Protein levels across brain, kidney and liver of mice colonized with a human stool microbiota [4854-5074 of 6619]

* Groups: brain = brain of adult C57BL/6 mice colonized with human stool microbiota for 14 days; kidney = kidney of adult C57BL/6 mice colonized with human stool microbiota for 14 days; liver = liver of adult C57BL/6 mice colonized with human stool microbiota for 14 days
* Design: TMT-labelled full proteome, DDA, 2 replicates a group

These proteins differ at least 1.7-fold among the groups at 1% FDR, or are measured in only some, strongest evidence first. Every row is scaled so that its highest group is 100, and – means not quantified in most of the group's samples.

| Gene name | Protein | brain | kidney | liver |
| --- | --- | --- | --- | --- |
| Cs | Citrate synthase, mitochondrial | 100 | 79 | 47 |
| Lrfn5 | Leucine-rich repeat and fibronectin type-III domain-containing protein 5 | 100 | 44 | 63 |
| Skap2 | Src kinase-associated phosphoprotein 2 | 47 | 58 | 100 |
| Fcho2 | F-BAR domain only protein 2 | 47 | 100 | 62 |
| P01675 | Ig kappa chain V-VI region XRPC 44 | 37 | 100 | 78 |
| Tapbpl | Tapasin-related protein | 47 | 59 | 100 |
| Mydgf | Myeloid-derived growth factor | 45 | 60 | 100 |
| Serpind1 | Heparin cofactor 2 | 43 | 69 | 100 |
| Mtfr1 | Mitochondrial fission regulator 1 | 48 | 100 | 97 |
| Agpat1 | 1-acyl-sn-glycerol-3-phosphate acyltransferase alpha | 100 | 85 | 40 |
| Nkiras1 | NF-kappa-B inhibitor-interacting Ras-like protein 1 | 100 | 47 | 58 |
| Bloc1s6 | Biogenesis of lysosome-related organelles complex 1 subunit 6 | 47 | 100 | 88 |
| Usp32 | Ubiquitin carboxyl-terminal hydrolase 32 | 100 | 53 | 47 |
| Gfm1 | Elongation factor G, mitochondrial | 47 | 100 | 73 |
| Tmub2 | Transmembrane and ubiquitin-like domain-containing protein 2 | 47 | 62 | 100 |
| Ggt5 | Glutathione hydrolase 5 proenzyme | 47 | 100 | 89 |
| Zdhhc20 | Palmitoyltransferase ZDHHC20 | 100 | 47 | 52 |
| Pi4ka | Phosphatidylinositol 4-kinase alpha | 100 | 59 | 47 |
| Trappc14 | Trafficking protein particle complex subunit 14 | 100 | 49 | 48 |
| Tmx3 | Protein disulfide-isomerase TMX3 | 100 | 55 | 47 |
| Prpf39 | Pre-mRNA-processing factor 39 | 47 | 59 | 100 |
| Ndfip2 | NEDD4 family-interacting protein 2 | 100 | 52 | 47 |
| Avp | Vasopressin-neurophysin 2-copeptin | 100 | 41 | 38 |
| Atp2a2 | Sarcoplasmic/endoplasmic reticulum calcium ATPase 2 | 100 | 57 | 47 |
| Eps8l3 | Epidermal growth factor receptor kinase substrate 8-like protein 3 | 100 | 54 | 38 |
| Osbpl10 | Oxysterol-binding protein-related protein 10 | 100 | 76 | 47 |
| P4ha1 | Prolyl 4-hydroxylase subunit alpha-1 | 47 | 100 | 60 |
| Ascc1 | Activating signal cointegrator 1 complex subunit 1 | 43 | 63 | 100 |
| Rab28 | Ras-related protein Rab-28 | 100 | 51 | 47 |
| Mphosph10 | U3 small nucleolar ribonucleoprotein protein MPP10 | 47 | 73 | 100 |
| Mrps9 | Small ribosomal subunit protein uS9m | 47 | 100 | 87 |
| Fntb | Protein farnesyltransferase subunit beta | 100 | 47 | 46 |
| Slc25a34 | Solute carrier family 25 member 34 | 48 | 100 | 48 |
| Chst2 | Carbohydrate sulfotransferase 2 | 100 | 47 | 69 |
| Irs1 | Insulin receptor substrate 1 | 59 | 47 | 100 |
| Igf2bp2 | Insulin-like growth factor 2 mRNA-binding protein 2 | 48 | 100 | 51 |
| Marchf6 | E3 ubiquitin-protein ligase MARCHF6 | 45 | 68 | 100 |
| Bdh1 | D-beta-hydroxybutyrate dehydrogenase, mitochondrial | 44 | 97 | 100 |
| Bid | BH3-interacting domain death agonist | 47 | 100 | 68 |
| Slc25a25 | Mitochondrial adenyl nucleotide antiporter SLC25A25 | 100 | 48 | 50 |
| Galnt7 | N-acetylgalactosaminyltransferase 7 | 47 | 100 | 61 |
| Lratd1 | Protein LRATD1 | 100 | 54 | 45 |
| Nck2 | Cytoplasmic protein NCK2 | 100 | 59 | 47 |
| Qars1 | Glutamine--tRNA ligase | 47 | 79 | 100 |
| Acot13 | Acyl-coenzyme A thioesterase 13 | 48 | 100 | 52 |
| Smap2 | Stromal membrane-associated protein 2 | 100 | 47 | 54 |
| Ccm2 | Cerebral cavernous malformations protein 2 homolog | 100 | 56 | 47 |
| Asns | Asparagine synthetase [glutamine-hydrolyzing] | 100 | 30 | 69 |
| Vdr | Vitamin D3 receptor | 40 | 100 | 51 |
| Gmip | GEM-interacting protein | 45 | 100 | 66 |
| Insc | Protein inscuteable homolog | 100 | 48 | 96 |
| Ttll7 | Tubulin polyglutamylase TTLL7 | 100 | 40 | 43 |
| Slc25a14 | Brain mitochondrial carrier protein 1 | 100 | 48 | 48 |
| Gaa | Lysosomal alpha-glucosidase | 69 | 47 | 100 |
| Chmp4c | Charged multivesicular body protein 4c | 100 | 54 | 40 |
| Mrpl48 | Large ribosomal subunit protein mL48 | 48 | 100 | 95 |
| mt-Nd2 | NADH-ubiquinone oxidoreductase chain 2 | 54 | 100 | 41 |
| Exosc7 | Exosome complex exonuclease RRP42 | 47 | 71 | 100 |
| Terf2ip | Telomeric repeat-binding factor 2-interacting protein 1 | 100 | 52 | 48 |
| Hgs | Hepatocyte growth factor-regulated tyrosine kinase substrate | 100 | 55 | 48 |
| Selenos | Selenoprotein S | 47 | 72 | 100 |
| Mrps15 | Small ribosomal subunit protein uS15m | 48 | 100 | 91 |
| Sec13 | Protein SEC13 homolog | 47 | 69 | 100 |
| Ntn4 | Netrin-4 | 31 | 40 | 100 |
| Nphs1 | Nephrin | 42 | 100 | 46 |
| Psph | Phosphoserine phosphatase | 100 | 60 | 47 |
| Agtpbp1 | Cytosolic carboxypeptidase 1 | 100 | 51 | 48 |
| Dgat1 | Diacylglycerol O-acyltransferase 1 | 47 | 70 | 100 |
| Gpat4 | Glycerol-3-phosphate acyltransferase 4 | 54 | 48 | 100 |
| Ndst1 | Bifunctional heparan sulfate N-deacetylase/N-sulfotransferase 1 | 47 | 64 | 100 |
| Cdc26 | Anaphase-promoting complex subunit CDC26 | 100 | 59 | 47 |
| Usp29 | Ubiquitin carboxyl-terminal hydrolase 29 | 100 | 45 | 84 |
| Ciao1 | Probable cytosolic iron-sulfur protein assembly protein CIAO1 | 47 | 73 | 100 |
| Gpx8 | Probable glutathione peroxidase 8 | 53 | 100 | 48 |
| Mrpl38 | Large ribosomal subunit protein mL38 | 47 | 100 | 81 |
| Rab12 | Ras-related protein Rab-12 | 100 | 51 | 48 |
| Thtpa | Thiamine-triphosphatase | 50 | 48 | 100 |
| Alg8 | Dolichyl pyrophosphate Glc1Man9GlcNAc2 alpha-1,3-glucosyltransferase | 48 | 86 | 100 |
| Eps15l1 | Epidermal growth factor receptor substrate 15-like 1 | 100 | 50 | 48 |
| Eif4a1 | Eukaryotic initiation factor 4A-I | 47 | 64 | 100 |
| F2 | Prothrombin | 41 | 62 | 100 |
| Casp3 | Caspase-3 | 45 | 55 | 100 |
| Isyna1 | Inositol-3-phosphate synthase 1 | 100 | 91 | 48 |
| Dlst | Dihydrolipoyllysine-residue succinyltransferase component of 2-oxoglutarate dehydrogenase complex, mitochondrial | 47 | 100 | 63 |
| Necab3 | N-terminal EF-hand calcium-binding protein 3 | 62 | 100 | 46 |
| Ndufb2 | NADH dehydrogenase [ubiquinone] 1 beta subcomplex subunit 2, mitochondrial | 47 | 100 | 66 |
| Dennd5a | DENN domain-containing protein 5A | 100 | 59 | 48 |
| Stk38 | Serine/threonine-protein kinase 38 | 48 | 98 | 100 |
| Cap1 | Adenylyl cyclase-associated protein 1 | 100 | 58 | 48 |
| Ncapg2 | Condensin-2 complex subunit G2 | 100 | 64 | 47 |
| Kat8 | Histone acetyltransferase KAT8 | 48 | 59 | 100 |
| Slc6a15 | Sodium-dependent neutral amino acid transporter B(0)AT2 | 100 | 72 | 47 |
| Mideas | Mitotic deacetylase-associated SANT domain protein | 67 | 100 | 46 |
| Ttc21b | Tetratricopeptide repeat protein 21B | 90 | 100 | 48 |
| Elovl4 | Very long chain fatty acid elongase 4 | 100 | 27 | 28 |
| Erc1 | ELKS/Rab6-interacting/CAST family member 1 | 100 | 47 | 72 |
| Lmo7 | LIM domain only 7 | 59 | 100 | 48 |
| Ppp1r14b | Protein phosphatase 1 regulatory subunit 14B | 100 | 54 | 47 |
| Gsn | Gelsolin | 54 | 100 | 45 |
| Stab1 | Stabilin-1 | 48 | 50 | 100 |
| Abhd6 | Monoacylglycerol lipase ABHD6 | 99 | 48 | 100 |
| Cpne2 | Copine-2 | 100 | 48 | 56 |
| Nudt14 | Uridine diphosphate glucose pyrophosphatase NUDT14 | 47 | 100 | 73 |
| Exoc8 | Exocyst complex component 8 | 100 | 67 | 47 |
| Nt5dc2 | 5'-nucleotidase domain-containing 2 | 51 | 100 | 44 |
| Gm2663 | Predicted gene 2663 | 29 | 31 | 100 |
| Fam20b | Glycosaminoglycan xylosylkinase | 56 | 100 | 48 |
| Pdk4 | [Pyruvate dehydrogenase (acetyl-transferring)] kinase isozyme 4, mitochondrial | 47 | 100 | 63 |
| Tada3 | Transcriptional adapter 3 | 48 | 50 | 100 |
| Csnk2b | Casein kinase II subunit beta | 100 | 48 | 50 |
| Agt | Angiotensinogen | 40 | 88 | 100 |
| Tent2 | Poly(A) RNA polymerase GLD2 | 48 | 58 | 100 |
| Usp10 | Ubiquitin carboxyl-terminal hydrolase 10 | 48 | 82 | 100 |
| Rps6ka3 | Ribosomal protein S6 kinase alpha-3 | 51 | 100 | 48 |
| Pnp | Purine nucleoside phosphorylase | 48 | 75 | 100 |
| Abcb8 | Mitochondrial potassium channel ATP-binding subunit | 90 | 100 | 48 |
| Tifa | TRAF-interacting protein with FHA domain-containing protein A | 48 | 60 | 100 |
| Tsen54 | tRNA-splicing endonuclease subunit Sen54 | 48 | 100 | 66 |
| Vav3 | Guanine nucleotide exchange factor VAV3 | 100 | 45 | 47 |
| Tmem126b | Complex I assembly factor TMEM126B, mitochondrial | 48 | 100 | 90 |
| Abca2 | ATP-binding cassette sub-family A member 2 | 100 | 49 | 48 |
| Mrps2 | Small ribosomal subunit protein uS2m | 48 | 100 | 88 |
| Matn2 | Matrilin-2 | 49 | 100 | 40 |
| Pcdhb20 | Protocadherin beta 20 | 54 | 47 | 100 |
| Zfp623 | Brain specific protein 5 | 48 | 67 | 100 |
| Pycr1 | Pyrroline-5-carboxylate reductase 1, mitochondrial | 64 | 33 | 100 |
| Lmcd1 | LIM and cysteine-rich domains protein 1 | 93 | 100 | 48 |
| Yipf4 | Protein YIPF4 | 48 | 100 | 94 |
| Acsm4 | Acyl-coenzyme A synthetase ACSM4, mitochondrial | 100 | 28 | 29 |
| P3h3 | Prolyl 3-hydroxylase 3 | 44 | 96 | 100 |
| Abcc10 | ATP-binding cassette sub-family C member 10 | 48 | 94 | 100 |
| Atl2 | Atlastin-2 | 65 | 48 | 100 |
| Pyurf | Protein preY, mitochondrial | 48 | 100 | 53 |
| Utp15 | U3 small nucleolar RNA-associated protein 15 homolog | 48 | 72 | 100 |
| Usp16 | Ubiquitin carboxyl-terminal hydrolase 16 | 48 | 82 | 100 |
| Rpusd1 | RNA pseudouridylate synthase domain-containing protein 1 | 100 | 55 | 46 |
| Pals1 | Protein PALS1 | 58 | 100 | 48 |
| Sdc4 | Syndecan-4 | 54 | 100 | 44 |
| Timm23 | Mitochondrial import inner membrane translocase subunit Tim23 | 48 | 100 | 81 |
| Slc25a11 | Mitochondrial 2-oxoglutarate/malate carrier protein | 100 | 92 | 48 |
| Arcn1 | Coatomer subunit delta | 48 | 84 | 100 |
| Dennd4a | DENN/MADD domain-containing 4A | 100 | 48 | 74 |
| Klk1 | Kallikrein-1 | 39 | 100 | 64 |
| Nfxl1 | Nuclear transcription factor, X-box-binding-like 1 | 48 | 63 | 100 |
| Rb1cc1 | RB1-inducible coiled-coil protein 1 | 100 | 48 | 54 |
| Mtss2 | Protein MTSS 2 | 100 | 47 | 51 |
| Exosc8 | Exosome complex component RRP43 | 42 | 100 | 85 |
| Smc4 | Structural maintenance of chromosomes protein 4 | 100 | 51 | 48 |
| Lrrc8d | Volume-regulated anion channel subunit LRRC8D | 61 | 100 | 48 |
| Psmb2 | Proteasome subunit beta type-2 | 56 | 47 | 100 |
| Coq8b | Atypical kinase COQ8B, mitochondrial | 48 | 100 | 89 |
| Ado | 2-aminoethanethiol dioxygenase | 100 | 49 | 50 |
| Med26 | Mediator of RNA polymerase II transcription subunit 26 | 61 | 48 | 100 |
| Cab39 | Calcium-binding protein 39 | 100 | 67 | 48 |
| Rab5c | Ras-related protein Rab-5C | 72 | 100 | 48 |
| Ighv5-9-1 | Immunoglobulin heavy variable 5-9-1 | 43 | 93 | 100 |
| Pdcd11 | Protein RRP5 homolog | 48 | 68 | 100 |
| Farp1 | FERM, ARHGEF and pleckstrin domain-containing protein 1 | 100 | 63 | 48 |
| Poldip2 | Polymerase delta-interacting protein 2 | 49 | 97 | 100 |
| Lipe | Hormone-sensitive lipase | 48 | 100 | 66 |
| Pank1 | Pantothenate kinase 1 | 48 | 100 | 64 |
| Abcc5 | ATP-binding cassette sub-family C member 5 | 100 | 68 | 48 |
| Rpl7l1 | Large ribosomal subunit protein uL30-like 1 | 48 | 78 | 100 |
| Nr1h4 | Bile acid receptor | 48 | 74 | 100 |
| Lzts3 | Leucine zipper putative tumor suppressor 3 | 100 | 68 | 48 |
| Efhd1 | EF-hand domain-containing protein D1 | 54 | 100 | 41 |
| Lrfn4 | Leucine-rich repeat and fibronectin type-III domain-containing protein 4 | 100 | 40 | 51 |
| Plcg2 | 1-phosphatidylinositol 4,5-bisphosphate phosphodiesterase gamma-2 | 48 | 100 | 55 |
| Prorp | Mitochondrial ribonuclease P catalytic subunit | 48 | 100 | 83 |
| Mrpl23 | Large ribosomal subunit protein uL23m | 48 | 100 | 91 |
| Nek8 | Serine/threonine-protein kinase Nek8 | 48 | 100 | 65 |
| Elac1 | Zinc phosphodiesterase ELAC protein 1 | 100 | 47 | 50 |
| Bcl11b | B-cell lymphoma/leukemia 11B | 100 | 48 | 55 |
| Zfp217 | Zinc finger protein 217 | 100 | 48 | 46 |
| Sdcbp | Syntenin-1 | 100 | 53 | 49 |
| Mlst8 | Target of rapamycin complex subunit LST8 | 100 | 57 | 48 |
| Phkb | Phosphorylase b kinase regulatory subunit beta | 72 | 48 | 100 |
| Flrt2 | Leucine-rich repeat transmembrane protein FLRT2 | 100 | 49 | 51 |
| Ap3b1 | AP-3 complex subunit beta-1 | 48 | 100 | 83 |
| Rfesd | Rieske domain-containing protein | 49 | 51 | 100 |
| Marf1 | Meiosis regulator and mRNA stability factor 1 | 47 | 69 | 100 |
| Gng11 | Guanine nucleotide-binding protein G(I)/G(S)/G(O) subunit gamma-11 | 91 | 100 | 40 |
| Gar1 | H/ACA ribonucleoprotein complex subunit 1 | 48 | 65 | 100 |
| Cox4i1 | Cytochrome c oxidase subunit 4 isoform 1, mitochondrial | 64 | 100 | 48 |
| Rer1 | Protein RER1 | 48 | 100 | 88 |
| Ptch1 | Protein patched homolog 1 | 37 | 33 | 100 |
| Tmtc2 | Protein O-mannosyl-transferase TMTC2 | 89 | 48 | 100 |
| Fhit | Bis(5'-adenosyl)-triphosphatase | 48 | 100 | 62 |
| Armcx4 | Armadillo repeat-containing, X-linked 4 | 100 | 50 | 49 |
| Ndufa3 | NADH dehydrogenase [ubiquinone] 1 alpha subcomplex subunit 3 | 63 | 100 | 48 |
| Ndufv3 | NADH dehydrogenase [ubiquinone] flavoprotein 3, mitochondrial | 64 | 100 | 48 |
| Amotl1 | Angiomotin-like protein 1 | 100 | 59 | 48 |
| Helb | DNA helicase B | 49 | 99 | 100 |
| Edf1 | Endothelial differentiation-related factor 1 | 48 | 61 | 100 |
| Aif1 | Allograft inflammatory factor 1 | 92 | 49 | 100 |
| Rnf34 | E3 ubiquitin-protein ligase RNF34 | 100 | 55 | 41 |
| Ube2s | Ubiquitin-conjugating enzyme E2 S | 48 | 71 | 100 |
| Iap | IgE-binding protein | 76 | 100 | 48 |
| Fcho1 | F-BAR domain only protein 1 | 100 | 49 | 53 |
| Ago1 | Protein argonaute-1 | 68 | 48 | 100 |
| Mpped2 | Metallophosphoesterase MPPED2 | 100 | 48 | 60 |
| Igkv6-15 | Immunoglobulin kappa variable 6-15 | 37 | 100 | 95 |
| Dennd3 | DENN domain-containing protein 3 | 48 | 100 | 63 |
| Hps3 | BLOC-2 complex member HPS3 | 49 | 100 | 90 |
| Nat1 | Arylamine N-acetyltransferase 1 | 59 | 48 | 100 |
| Pja2 | E3 ubiquitin-protein ligase Praja-2 | 100 | 48 | 64 |
| Q8VE95 | UPF0598 protein C8orf82 homolog | 48 | 100 | 95 |
| Pgpep1 | Pyroglutamyl-peptidase 1 | 35 | 100 | 64 |
| Stat3 | Signal transducer and activator of transcription 3 | 48 | 60 | 100 |
| Scyl3 | Protein-associating with the carboxyl-terminal domain of ezrin | 49 | 97 | 100 |
| Ptchd4 | Patched domain-containing protein 4 | 100 | 49 | 48 |
| Cand1 | Cullin-associated NEDD8-dissociated protein 1 | 100 | 49 | 56 |
| Sub1 | Activated RNA polymerase II transcriptional coactivator p15 | 100 | 58 | 48 |
| Cfap410 | Cilia- and flagella-associated protein 410 | 100 | 48 | 66 |
| Eri1 | 3'-5' exoribonuclease 1 | 48 | 72 | 100 |
| Ppp1r3c | Protein phosphatase 1 regulatory subunit 3C | 57 | 35 | 100 |
| Appl2 | DCC-interacting protein 13-beta | 100 | 57 | 48 |
| Oma1 | Metalloendopeptidase OMA1, mitochondrial | 49 | 100 | 86 |
| Plcxd2 | PI-PLC X domain-containing protein 2 | 100 | 48 | 78 |
| Kcnt1 | Potassium channel subfamily T member 1 | 100 | 49 | 50 |
| Mrpl17 | Large ribosomal subunit protein bL17m | 49 | 100 | 93 |